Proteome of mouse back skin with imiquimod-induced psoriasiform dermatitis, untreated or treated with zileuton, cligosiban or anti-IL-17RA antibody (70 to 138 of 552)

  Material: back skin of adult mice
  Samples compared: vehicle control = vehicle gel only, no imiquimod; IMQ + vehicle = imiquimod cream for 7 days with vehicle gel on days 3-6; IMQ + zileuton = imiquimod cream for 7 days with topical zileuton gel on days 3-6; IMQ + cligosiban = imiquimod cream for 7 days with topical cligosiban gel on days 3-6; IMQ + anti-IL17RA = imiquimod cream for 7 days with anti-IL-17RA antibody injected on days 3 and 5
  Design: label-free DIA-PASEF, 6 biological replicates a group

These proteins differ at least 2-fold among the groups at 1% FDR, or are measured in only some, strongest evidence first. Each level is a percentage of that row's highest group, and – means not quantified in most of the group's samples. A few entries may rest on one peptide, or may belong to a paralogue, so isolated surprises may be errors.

Ceramide synthase 3 (Cers3) [Q1A3B0]: vehicle control = 17, IMQ + vehicle = 100, IMQ + zileuton = 85, IMQ + cligosiban = 73, IMQ + anti-IL17RA = 88; Acyl-coenzyme A thioesterase THEM5 (Them5) [Q9CQJ0]: vehicle control = 25, IMQ + vehicle = 100, IMQ + zileuton = 89, IMQ + cligosiban = 95, IMQ + anti-IL17RA = 89; Matrix metalloproteinase-9 (Mmp9) [P41245]: vehicle control = –, IMQ + vehicle = 100, IMQ + zileuton = 16, IMQ + cligosiban = 7, IMQ + anti-IL17RA = 10; Keratin-associated protein 6-5 (Krtap6-5) [Q925H3]: vehicle control = 100, IMQ + vehicle = 3, IMQ + zileuton = –, IMQ + cligosiban = –, IMQ + anti-IL17RA = –; Sodium/glucose cotransporter 1 (Slc5a1) [Q8C3K6]: vehicle control = 20, IMQ + vehicle = 100, IMQ + zileuton = 48, IMQ + cligosiban = 46, IMQ + anti-IL17RA = 52; Keratin, type I cytoskeletal 28 (Krt28) [A6BLY7]: vehicle control = 100, IMQ + vehicle = 3, IMQ + zileuton = 7, IMQ + cligosiban = 4, IMQ + anti-IL17RA = 2; Uricase (Uox) [P25688]: vehicle control = 4, IMQ + vehicle = 100, IMQ + zileuton = 18, IMQ + cligosiban = 23, IMQ + anti-IL17RA = 29; Myeloblastin (Prtn3) [Q61096]: vehicle control = –, IMQ + vehicle = 100, IMQ + zileuton = 20, IMQ + cligosiban = 9, IMQ + anti-IL17RA = 9; Fermitin family homolog 3 (Fermt3) [Q8K1B8]: vehicle control = 28, IMQ + vehicle = 100, IMQ + zileuton = 61, IMQ + cligosiban = 67, IMQ + anti-IL17RA = 81; Ig heavy chain V region 5-84 (P18525): vehicle control = 16, IMQ + vehicle = 100, IMQ + zileuton = 61, IMQ + cligosiban = 80, IMQ + anti-IL17RA = 89; Transmembrane protein 164 (Tmem164) [Q6PHN7]: vehicle control = 100, IMQ + vehicle = 12, IMQ + zileuton = 13, IMQ + cligosiban = 10, IMQ + anti-IL17RA = 12; Cytochrome b-245 light chain (Cyba) [Q61462]: vehicle control = 16, IMQ + vehicle = 90, IMQ + zileuton = 100, IMQ + cligosiban = 40, IMQ + anti-IL17RA = 52; Fatty acyl-CoA reductase 2 (Far2) [Q7TNT2]: vehicle control = 100, IMQ + vehicle = 21, IMQ + zileuton = 22, IMQ + cligosiban = 27, IMQ + anti-IL17RA = 19; CD177 antigen (Cd177) [Q8R2S8]: vehicle control = –, IMQ + vehicle = 100, IMQ + zileuton = 18, IMQ + cligosiban = 10, IMQ + anti-IL17RA = 10; Neutrophil elastase (Elane) [Q3UP87]: vehicle control = –, IMQ + vehicle = 100, IMQ + zileuton = 21, IMQ + cligosiban = 10, IMQ + anti-IL17RA = 10; Cytosol aminopeptidase (Lap3) [Q9CPY7]: vehicle control = 100, IMQ + vehicle = 32, IMQ + zileuton = 33, IMQ + cligosiban = 34, IMQ + anti-IL17RA = 34; Grancalcin (Gca) [Q8VC88]: vehicle control = 11, IMQ + vehicle = 100, IMQ + zileuton = 21, IMQ + cligosiban = 32, IMQ + anti-IL17RA = 37; Serpin B12 (Serpinb12) [Q9D7P9]: vehicle control = 21, IMQ + vehicle = 60, IMQ + zileuton = 96, IMQ + cligosiban = 100, IMQ + anti-IL17RA = 93; CD166 antigen (Alcam) [Q61490]: vehicle control = 100, IMQ + vehicle = 29, IMQ + zileuton = 32, IMQ + cligosiban = 38, IMQ + anti-IL17RA = 31; Actin nucleation-promoting factor WAS (Was) [P70315]: vehicle control = 21, IMQ + vehicle = 100, IMQ + zileuton = 50, IMQ + cligosiban = 66, IMQ + anti-IL17RA = 68.
Protein-arginine deiminase type-4 (Padi4) [Q9Z183]: vehicle control = 100, IMQ + vehicle = 84, IMQ + zileuton = 29, IMQ + cligosiban = 23, IMQ + anti-IL17RA = 25; Hexokinase-3 (Hk3) [Q3TRM8]: vehicle control = 21, IMQ + vehicle = 100, IMQ + zileuton = 43, IMQ + cligosiban = 41, IMQ + anti-IL17RA = 52; Allograft inflammatory factor 1 (Aif1) [O70200]: vehicle control = 21, IMQ + vehicle = 99, IMQ + zileuton = 60, IMQ + cligosiban = 69, IMQ + anti-IL17RA = 100; Ig kappa chain V-V region HP R16.7 (P01644): vehicle control = 18, IMQ + vehicle = 99, IMQ + zileuton = 71, IMQ + cligosiban = 89, IMQ + anti-IL17RA = 100; Insulin-degrading enzyme (Ide) [Q9JHR7]: vehicle control = 35, IMQ + vehicle = 100, IMQ + zileuton = 83, IMQ + cligosiban = 82, IMQ + anti-IL17RA = 85; Keratin, type I cytoskeletal 15 (Krt15) [Q61414]: vehicle control = 100, IMQ + vehicle = 25, IMQ + zileuton = 32, IMQ + cligosiban = 37, IMQ + anti-IL17RA = 29; Cathepsin K (Ctsk) [P55097]: vehicle control = 24, IMQ + vehicle = 100, IMQ + zileuton = 93, IMQ + cligosiban = 93, IMQ + anti-IL17RA = 80; Tyrosine-protein phosphatase non-receptor type 6 (Ptpn6) [P29351]: vehicle control = 28, IMQ + vehicle = 100, IMQ + zileuton = 62, IMQ + cligosiban = 58, IMQ + anti-IL17RA = 83; Dipeptidyl peptidase 1 (Ctsc) [P97821]: vehicle control = 30, IMQ + vehicle = 100, IMQ + zileuton = 64, IMQ + cligosiban = 71, IMQ + anti-IL17RA = 84; Perilipin-2 (Plin2) [P43883]: vehicle control = 100, IMQ + vehicle = 41, IMQ + zileuton = 27, IMQ + cligosiban = 27, IMQ + anti-IL17RA = 26; Small proline-rich protein 4 (Sprr4) [Q8CGN8]: vehicle control = 100, IMQ + vehicle = 11, IMQ + zileuton = –, IMQ + cligosiban = 14, IMQ + anti-IL17RA = 16; Stathmin (Stmn1) [P54227]: vehicle control = 100, IMQ + vehicle = 41, IMQ + zileuton = 19, IMQ + cligosiban = 27, IMQ + anti-IL17RA = 31; Delta(24)-sterol reductase (Dhcr24) [Q8VCH6]: vehicle control = 100, IMQ + vehicle = 35, IMQ + zileuton = 36, IMQ + cligosiban = 39, IMQ + anti-IL17RA = 33; Neutrophil cytosol factor 1 (Ncf1) [Q09014]: vehicle control = 22, IMQ + vehicle = 100, IMQ + zileuton = 53, IMQ + cligosiban = 48, IMQ + anti-IL17RA = 61; NADPH oxidase 2 (Cybb) [Q61093]: vehicle control = 26, IMQ + vehicle = 100, IMQ + zileuton = 61, IMQ + cligosiban = 54, IMQ + anti-IL17RA = 61; Bleomycin hydrolase (Blmh) [Q8R016]: vehicle control = 32, IMQ + vehicle = 100, IMQ + zileuton = 87, IMQ + cligosiban = 88, IMQ + anti-IL17RA = 88; Keratin, type II cytoskeletal 73 (Krt73) [Q6NXH9]: vehicle control = 100, IMQ + vehicle = 8, IMQ + zileuton = 9, IMQ + cligosiban = 10, IMQ + anti-IL17RA = 10; CTP synthase 1 (Ctps1) [P70698]: vehicle control = 100, IMQ + vehicle = 42, IMQ + zileuton = 38, IMQ + cligosiban = 35, IMQ + anti-IL17RA = 37; Coactosin-like protein (Cotl1) [Q9CQI6]: vehicle control = 32, IMQ + vehicle = 100, IMQ + zileuton = 67, IMQ + cligosiban = 64, IMQ + anti-IL17RA = 75; Acyl-CoA wax alcohol acyltransferase 1 (Awat1) [A2ADU9]: vehicle control = 100, IMQ + vehicle = 29, IMQ + zileuton = 26, IMQ + cligosiban = 24, IMQ + anti-IL17RA = 18.
Bridging integrator 2 (Bin2) [D3Z6Q9]: vehicle control = 27, IMQ + vehicle = 100, IMQ + zileuton = 66, IMQ + cligosiban = 62, IMQ + anti-IL17RA = 82; Filaggrin-2 (Flg2) [Q2VIS4]: vehicle control = 100, IMQ + vehicle = 21, IMQ + zileuton = 20, IMQ + cligosiban = 29, IMQ + anti-IL17RA = 27; Peroxisomal acyl-coenzyme A oxidase 3 (Acox3) [Q9EPL9]: vehicle control = 100, IMQ + vehicle = 38, IMQ + zileuton = 33, IMQ + cligosiban = 38, IMQ + anti-IL17RA = 37; Serine protease inhibitor A3B (Serpina3b) [Q8BYY9]: vehicle control = 100, IMQ + vehicle = 42, IMQ + zileuton = –, IMQ + cligosiban = 14, IMQ + anti-IL17RA = 12; Glutathione S-transferase omega-1 (Gsto1) [O09131]: vehicle control = 32, IMQ + vehicle = 73, IMQ + zileuton = 100, IMQ + cligosiban = 94, IMQ + anti-IL17RA = 92; Olfactomedin-4 (Olfm4) [Q3UZZ4]: vehicle control = –, IMQ + vehicle = 100, IMQ + zileuton = 30, IMQ + cligosiban = 17, IMQ + anti-IL17RA = 16; Delta-aminolevulinic acid dehydratase (Alad) [P10518]: vehicle control = 100, IMQ + vehicle = 39, IMQ + zileuton = 45, IMQ + cligosiban = 47, IMQ + anti-IL17RA = 48; Long-chain-fatty-acid--CoA ligase 5 (Acsl5) [Q8JZR0]: vehicle control = 100, IMQ + vehicle = 39, IMQ + zileuton = 39, IMQ + cligosiban = 41, IMQ + anti-IL17RA = 36; Immunoglobulin kappa variable 5-48 (Igkv5-48) [P01642]: vehicle control = 16, IMQ + vehicle = 82, IMQ + zileuton = 68, IMQ + cligosiban = 76, IMQ + anti-IL17RA = 100; Glia maturation factor gamma (Gmfg) [Q9ERL7]: vehicle control = 29, IMQ + vehicle = 100, IMQ + zileuton = 58, IMQ + cligosiban = 56, IMQ + anti-IL17RA = 77; Serum amyloid P-component (Apcs) [P12246]: vehicle control = 20, IMQ + vehicle = 100, IMQ + zileuton = 56, IMQ + cligosiban = 65, IMQ + anti-IL17RA = 63; Hematopoietic lineage cell-specific protein (Hcls1) [P49710]: vehicle control = 29, IMQ + vehicle = 100, IMQ + zileuton = 62, IMQ + cligosiban = 63, IMQ + anti-IL17RA = 67; Carboxypeptidase M (Cpm) [Q80V42]: vehicle control = 100, IMQ + vehicle = 29, IMQ + zileuton = 35, IMQ + cligosiban = 39, IMQ + anti-IL17RA = 38; Serpin B11 (Serpinb11) [Q9CQV3]: vehicle control = 26, IMQ + vehicle = 92, IMQ + zileuton = 100, IMQ + cligosiban = 89, IMQ + anti-IL17RA = 96; Alpha-1-acid glycoprotein 1 (Orm1) [Q60590]: vehicle control = 18, IMQ + vehicle = 73, IMQ + zileuton = 74, IMQ + cligosiban = 71, IMQ + anti-IL17RA = 100; Tyrosine-protein kinase Lyn (Lyn) [P25911]: vehicle control = 29, IMQ + vehicle = 100, IMQ + zileuton = 73, IMQ + cligosiban = 71, IMQ + anti-IL17RA = 85; Tyrosine-protein kinase Fgr (Fgr) [P14234]: vehicle control = 26, IMQ + vehicle = 100, IMQ + zileuton = 65, IMQ + cligosiban = 62, IMQ + anti-IL17RA = 65; PDZK1-interacting protein 1 (Pdzk1ip1) [Q9CQH0]: vehicle control = 25, IMQ + vehicle = 100, IMQ + zileuton = 71, IMQ + cligosiban = 67, IMQ + anti-IL17RA = 82; Glycerol kinase 5 (Gk5) [Q8BX05]: vehicle control = 100, IMQ + vehicle = 28, IMQ + zileuton = 31, IMQ + cligosiban = 39, IMQ + anti-IL17RA = 18; Phosphatidylinositol 3,4,5-trisphosphate 5-phosphatase 1 (Inpp5d) [Q9ES52]: vehicle control = 37, IMQ + vehicle = 100, IMQ + zileuton = 79, IMQ + cligosiban = 74, IMQ + anti-IL17RA = 82.
FERM, ARHGEF and pleckstrin domain-containing protein 1 (Farp1) [F8VPU2]: vehicle control = 100, IMQ + vehicle = 36, IMQ + zileuton = 44, IMQ + cligosiban = 45, IMQ + anti-IL17RA = 37; Gap junction beta-2 protein (Gjb2) [Q00977]: vehicle control = 23, IMQ + vehicle = 100, IMQ + zileuton = 52, IMQ + cligosiban = 38, IMQ + anti-IL17RA = 52; phospholipase A2 inhibitor and Ly6/PLAUR domain-containing protein (Pinlyp) [Q9CQD7]: vehicle control = 100, IMQ + vehicle = 28, IMQ + zileuton = 37, IMQ + cligosiban = 33, IMQ + anti-IL17RA = 34; Ig heavy chain V-III region HPC76 (P01804): vehicle control = 19, IMQ + vehicle = 100, IMQ + zileuton = 49, IMQ + cligosiban = 67, IMQ + anti-IL17RA = 88; Plastin-2 (Lcp1) [Q61233]: vehicle control = 31, IMQ + vehicle = 100, IMQ + zileuton = 66, IMQ + cligosiban = 62, IMQ + anti-IL17RA = 72; Tyrosine-protein kinase SYK (Syk) [P48025]: vehicle control = 33, IMQ + vehicle = 100, IMQ + zileuton = 69, IMQ + cligosiban = 67, IMQ + anti-IL17RA = 84; Melanocyte protein PMEL (Pmel) [Q60696]: vehicle control = 100, IMQ + vehicle = 16, IMQ + zileuton = 15, IMQ + cligosiban = 17, IMQ + anti-IL17RA = 16; Scinderin (Scin) [Q60604]: vehicle control = 100, IMQ + vehicle = 38, IMQ + zileuton = 38, IMQ + cligosiban = 41, IMQ + anti-IL17RA = 36; Cytochrome P450 2E1 (Cyp2e1) [Q05421]: vehicle control = 25, IMQ + vehicle = 43, IMQ + zileuton = 98, IMQ + cligosiban = 100, IMQ + anti-IL17RA = 54.